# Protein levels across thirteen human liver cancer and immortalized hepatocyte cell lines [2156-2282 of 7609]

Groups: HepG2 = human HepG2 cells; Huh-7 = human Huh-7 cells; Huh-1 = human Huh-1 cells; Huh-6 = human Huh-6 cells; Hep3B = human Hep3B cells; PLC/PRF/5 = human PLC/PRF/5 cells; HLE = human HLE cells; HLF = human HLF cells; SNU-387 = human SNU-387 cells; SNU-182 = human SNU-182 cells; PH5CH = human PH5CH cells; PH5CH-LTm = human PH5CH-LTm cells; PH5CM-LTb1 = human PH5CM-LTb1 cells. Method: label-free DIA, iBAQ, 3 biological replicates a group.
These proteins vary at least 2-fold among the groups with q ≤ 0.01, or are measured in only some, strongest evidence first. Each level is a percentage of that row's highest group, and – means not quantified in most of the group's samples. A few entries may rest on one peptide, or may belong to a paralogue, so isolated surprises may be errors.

Symbol,Name,HepG2,Huh-7,Huh-1,Huh-6,Hep3B,PLC/PRF/5,HLE,HLF,SNU-387,SNU-182,PH5CH,PH5CH-LTm,PH5CM-LTb1
CYRIB,CYFIP-related Rac1 interactor B,29,32,33,42,56,23,28,19,38,86,74,84,100
ITPRID2,Protein ITPRID2,28,22,30,38,52,41,28,25,100,51,16,18,19
DSCC1,Sister chromatid cohesion protein DCC1,25,91,100,82,31,73,66,94,20,12,69,93,85
SOX9,Transcription factor SOX-9,100,90,9,26,84,6,12,19,32,56,10,–,18
ANKRD13D,Ankyrin repeat domain-containing protein 13D,7,34,3,12,16,11,8,19,100,15,16,–,6
DAB2,Disabled homolog 2,13,14,5,86,38,2,25,33,47,100,62,54,32
SHARPIN,Sharpin,100,99,26,1,17,1,43,43,7,45,28,8,9
KPNA3,Importin subunit alpha-4,55,47,27,100,19,47,51,50,48,41,47,64,65
PRXL2C,Peroxiredoxin-like 2C,–,47,2,99,–,9,73,78,100,–,42,4,–
TSC22D4,TSC22 domain family protein 4,20,33,16,11,26,38,22,30,100,79,92,87,45
TMED3,Transmembrane emp24 domain-containing protein 3,49,27,11,100,66,69,14,16,34,30,25,31,16
ALG2,"Alpha-1,3/1,6-mannosyltransferase ALG2",92,80,51,45,57,85,28,16,100,47,33,24,26
GPALPP1,GPALPP motifs-containing protein 1,45,28,16,24,21,19,29,26,62,81,77,86,100
CLN5,Bis(monoacylglycero)phosphate synthase CLN5,48,78,6,51,41,100,14,47,31,52,66,68,64
CARD11,Caspase recruitment domain-containing protein 11,5,–,–,100,–,<1,–,–,–,35,9,6,4
CAPN7,Calpain-7,40,55,44,27,40,33,27,21,100,55,17,27,14
RAD23A,UV excision repair protein RAD23 homolog A,17,56,18,25,64,20,40,30,98,63,58,87,100
YAE1,Protein YAE1 homolog,<1,13,5,10,11,3,9,100,74,12,99,42,42
C2CD2L,Phospholipid transfer protein C2CD2L,27,19,7,2,3,100,9,26,5,34,27,13,10
TBCD,Tubulin-specific chaperone D,54,22,47,42,11,60,87,65,64,96,63,100,93
CCDC102A,Coiled-coil domain-containing protein 102A,16,17,12,10,31,15,100,60,11,61,70,76,89
L2HGDH,"L-2-hydroxyglutarate dehydrogenase, mitochondrial",30,52,100,49,39,50,23,20,23,43,31,33,38
EIF5A2,Eukaryotic translation initiation factor 5A-2,13,23,29,14,13,100,24,24,35,47,26,7,8
NAGPA,N-acetylglucosamine-1-phosphodiester alpha-N-acetylglucosaminidase,100,37,18,60,57,35,31,28,5,2,30,11,8
NYNRIN,Protein NYNRIN,19,7,4,7,5,4,4,5,7,100,3,3,–
PIP4K2C,Phosphatidylinositol 5-phosphate 4-kinase type-2 gamma,40,72,62,76,53,100,42,38,22,56,34,31,26
MYO1B,Unconventional myosin-Ib,58,69,100,61,59,43,25,27,46,73,47,40,42
CASP4,Caspase-4,26,26,34,19,100,21,32,42,66,90,12,11,13
GNA12,Guanine nucleotide-binding protein subunit alpha-12,35,11,16,41,22,15,48,45,100,46,98,84,33
PDE5A,"cGMP-specific 3',5'-cyclic phosphodiesterase",–,18,10,6,–,9,1,1,12,100,7,1,1
KATNAL1,Katanin p60 ATPase-containing subunit A-like 1,19,24,17,–,17,12,89,89,88,100,49,46,57
KIAA1671,Uncharacterized protein KIAA1671,48,28,23,66,40,26,15,30,100,14,20,10,7
BCL3,B-cell lymphoma 3 protein,6,28,59,–,30,72,100,56,99,25,15,18,11
HS2ST1,Heparan sulfate 2-O-sulfotransferase 1,100,60,51,37,53,84,26,29,43,29,24,29,30
ECI1,"Enoyl-CoA delta isomerase 1, mitochondrial",100,39,57,25,62,45,21,28,44,36,30,30,41
RANBP9,Ran-binding protein 9,100,34,18,26,42,42,45,56,52,38,48,45,44
RASSF4,Ras association domain-containing protein 4,100,39,28,8,34,27,–,–,97,–,9,–,–
NCBP2AS2,Protein NCBP2AS2,100,11,98,34,45,36,23,7,–,27,30,–,–
KIN,DNA/RNA-binding protein KIN17,61,49,60,61,52,100,61,67,34,12,40,33,43
UBXN6,UBX domain-containing protein 6,30,64,42,24,77,57,29,34,100,39,30,20,16
SMYD2,N-lysine methyltransferase SMYD2,47,65,37,100,69,28,8,15,10,22,12,7,12
TSR3,18S rRNA aminocarboxypropyltransferase,15,–,53,27,19,5,49,61,34,47,97,100,83
CXADR,Coxsackievirus and adenovirus receptor,67,66,15,34,95,80,100,44,11,31,40,12,37
NAT10,RNA cytidine acetyltransferase,100,36,61,94,59,74,82,79,27,52,61,72,79
SDF2L1,Stromal cell-derived factor 2-like protein 1,38,40,31,37,31,93,26,33,23,100,20,17,16
NIP7,60S ribosome subunit biogenesis protein NIP7 homolog,78,49,100,76,42,99,57,88,10,27,40,27,34
CNPY4,Protein canopy homolog 4,10,45,4,8,67,37,44,32,100,17,29,16,6
BRAF,Serine/threonine-protein kinase B-raf,6,84,32,66,25,100,10,15,6,17,10,–,10
MAPRE2,Microtubule-associated protein RP/EB family member 2,63,46,100,31,26,22,76,75,66,24,64,52,52
MAPK3,Mitogen-activated protein kinase 3,91,45,23,39,65,54,79,78,100,74,64,58,46
TIMM17A,Mitochondrial import inner membrane translocase subunit Tim17-A,56,21,100,86,98,53,46,66,5,47,66,11,10
WDR43,WD repeat-containing protein 43,85,35,64,100,34,70,71,69,17,45,40,33,35
CDK5,Cyclin-dependent kinase 5,28,33,33,22,38,62,29,30,69,100,32,40,42
TGFBR1,TGF-beta receptor type-1,8,6,3,13,2,10,1,9,100,79,12,4,–
ZNF106,Zinc finger protein 106,29,45,42,49,57,25,55,43,7,18,70,86,100
TBC1D20,TBC1 domain family member 20,66,73,31,55,21,9,100,70,64,72,51,45,40
DAB2IP,Disabled homolog 2-interacting protein,78,55,–,35,100,14,7,5,–,9,17,13,22
ATP1B1,Sodium/potassium-transporting ATPase subunit beta-1,52,100,43,55,56,32,31,32,51,23,21,34,35
UHRF1,E3 ubiquitin-protein ligase UHRF1,85,49,35,33,49,15,84,100,45,16,68,51,41
RAD23B,UV excision repair protein RAD23 homolog B,26,45,31,43,70,15,28,26,100,29,40,55,62
IFNGR1,Interferon gamma receptor 1,100,38,54,11,37,29,–,5,28,22,20,9,23
HSP90B2P,Putative endoplasmin-like protein,100,76,21,50,55,93,52,52,87,62,42,54,53
ARFGAP3,ADP-ribosylation factor GTPase-activating protein 3,57,63,27,39,29,77,46,43,100,48,36,26,18
MCU,"Calcium uniporter protein, mitochondrial",27,50,100,28,22,36,19,11,23,27,30,24,27
ACSL3,Fatty acid CoA ligase Acsl3,53,91,29,21,100,55,39,41,45,39,24,21,26
TMTC3,Protein O-mannosyl-transferase TMTC3,40,92,80,68,38,62,86,81,92,100,25,18,13
SKA2,Spindle and kinetochore-associated protein 2,9,32,12,62,30,7,51,36,36,–,81,100,79
BACC1,BPTF-associated chromatin complex component 1,60,97,13,30,100,16,27,31,67,17,93,44,42
FBLN2,Fibulin-2,5,2,–,100,–,–,<1,<1,–,5,–,–,3
SMPD1,Sphingomyelin phosphodiesterase,26,29,12,100,62,37,20,25,76,95,28,11,11
SPICE1,Spindle and centriole-associated protein 1,12,27,20,29,37,9,28,20,58,35,45,94,100
GREB1,Protein GREB1,100,20,–,4,8,–,–,–,–,–,–,–,–
EVPL,Envoplakin,100,–,15,20,–,11,–,–,–,–,3,3,–
WNK1,Serine/threonine-protein kinase WNK1,20,46,56,41,100,53,67,70,48,21,41,47,42
PRKAB2,5'-AMP-activated protein kinase subunit beta-2,100,69,39,78,54,20,31,88,54,68,14,7,10
POLR3E,DNA-directed RNA polymerase III subunit RPC5,100,25,31,39,36,43,45,48,10,25,33,40,43
VASP,Vasodilator-stimulated phosphoprotein,42,63,45,22,72,71,78,100,60,89,39,28,24
PNP,Purine nucleoside phosphorylase,74,97,80,36,100,50,38,71,14,22,36,28,43
RBMS1,"RNA-binding motif, single-stranded-interacting protein 1",28,16,28,36,23,16,30,32,100,62,24,33,38
TOP3A,DNA topoisomerase 3-alpha,27,32,54,40,51,15,53,61,16,100,54,47,51
CASK,Peripheral plasma membrane protein CASK,35,62,100,27,17,22,35,37,49,55,20,13,9
RABAC1,Prenylated Rab acceptor protein 1,58,51,41,44,19,94,51,38,97,100,38,34,33
RALGAPA2,Ral GTPase-activating protein subunit alpha-2,51,42,15,41,100,26,25,16,10,38,8,8,9
TRIO,Triple functional domain protein,25,16,16,33,34,8,58,71,99,59,100,62,58
TMEM205,Transmembrane protein 205,33,14,19,29,17,100,19,22,49,52,23,15,20
ITFG2,KICSTOR complex protein ITFG2,10,27,30,40,100,78,87,72,18,31,53,10,14
NUP50,Nuclear pore complex protein Nup50,44,100,50,84,93,47,41,34,26,21,55,52,45
NUDT16,U8 snoRNA-decapping enzyme,34,47,60,100,50,16,38,43,41,31,47,41,34
MBNL2,Muscleblind-like protein 2,35,20,17,20,52,14,6,17,100,48,30,78,95
LCLAT1,Lysocardiolipin acyltransferase 1,63,40,47,59,16,100,43,45,42,72,30,27,28
RFX5,DNA-binding protein RFX5,17,17,70,6,100,72,62,54,26,41,60,87,98
CLN6,Ceroid-lipofuscinosis neuronal protein 6,24,46,55,100,34,82,29,30,9,27,34,–,–
POLD3,DNA polymerase delta subunit 3,21,32,33,44,23,38,100,72,87,21,53,83,60
ATP13A3,Polyamine-transporting ATPase 13A3,16,48,55,38,100,2,55,48,78,35,29,19,39
ATP1B3,Sodium/potassium-transporting ATPase subunit beta-3,43,59,35,82,16,41,51,49,51,45,56,77,100
CTSA,Lysosomal protective protein,64,27,41,49,34,100,21,32,35,17,23,25,25
SHB,SH2 domain-containing adapter protein B,34,32,23,10,66,49,58,54,100,62,70,53,39
SEC24D,Protein transport protein Sec24D,80,88,47,51,54,88,18,28,100,84,42,45,25
COPRS,Coordinator of PRMT5 and differentiation stimulator,6,25,14,11,24,3,80,18,80,24,58,83,100
THOP1,Thimet oligopeptidase,72,61,100,31,89,54,50,42,73,26,56,74,77
TMEM256,Transmembrane protein 256,71,68,100,47,38,81,47,55,37,33,20,26,23
LSM5,U6 snRNA-associated Sm-like protein LSm5,12,28,10,10,80,4,28,9,46,15,58,74,100
MEF2D,Myocyte-specific enhancer factor 2D,17,43,35,29,50,66,64,70,100,36,55,83,78
HMGCL,"Hydroxymethylglutaryl-CoA lyase, mitochondrial",76,50,49,100,62,70,40,41,73,62,21,22,22
CTIF,CBP80/20-dependent translation initiation factor,68,25,19,42,18,–,74,84,75,100,86,100,85
KLB,Beta-klotho,39,100,–,–,33,5,–,–,–,–,–,–,–
RABIF,Guanine nucleotide exchange factor MSS4,23,39,31,27,88,56,63,68,79,20,100,99,99
GSTO1,Glutathione S-transferase omega-1,58,100,67,91,78,57,59,53,91,29,29,44,36
PRKAB1,5'-AMP-activated protein kinase subunit beta-1,29,47,55,59,23,100,26,52,29,62,25,11,7
DNPEP,Aspartyl aminopeptidase,64,16,48,27,16,23,23,36,100,20,22,24,28
CAMSAP2,Calmodulin-regulated spectrin-associated protein 2,13,26,32,41,22,43,39,61,33,100,81,65,68
CBX4,E3 SUMO-protein ligase CBX4,89,63,30,15,100,83,66,44,36,67,27,19,21
GYG2,Glycogenin-2,19,100,–,51,8,25,–,–,–,12,5,–,6
RPUSD2,Pseudouridylate synthase RPUSD2,64,28,80,32,40,76,32,31,16,57,62,90,100
MICALL1,MICAL-like protein 1,34,16,7,52,52,24,78,100,58,40,45,47,49
MAPKAPK3,MAP kinase-activated protein kinase 3,95,19,74,100,66,42,64,60,56,30,22,18,11
NAA40,N-alpha-acetyltransferase 40,17,27,27,46,75,41,100,81,13,10,52,57,55
NCS1,Neuronal calcium sensor 1,9,26,22,12,63,6,82,66,62,52,100,70,64
ITPK1,Inositol-tetrakisphosphate 1-kinase,51,22,100,75,27,58,23,23,39,27,57,53,72
MARK3,MAP/microtubule affinity-regulating kinase 3,17,61,45,45,55,90,61,53,45,82,87,89,100
SCRIB,Protein scribble homolog,41,52,48,56,54,23,40,38,24,49,100,94,100
ETFA,"Electron transfer flavoprotein subunit alpha, mitochondrial",70,63,100,48,66,44,27,17,41,27,20,23,22
INPP4B,Inositol polyphosphate 4-phosphatase type II,–,–,–,–,–,–,100,82,9,27,5,2,3
PRKAR2B,cAMP-dependent protein kinase type II-beta regulatory subunit,–,–,–,34,–,–,52,68,–,100,1,10,–
NOVA2,RNA-binding protein Nova-2,–,–,1,–,14,1,1,3,–,100,15,6,4
TMEM9,Proton-transporting V-type ATPase complex assembly regulator TMEM9,21,48,9,50,26,100,31,34,19,27,39,33,34
CPNE3,Copine-3,40,59,49,41,23,100,56,44,45,80,57,55,58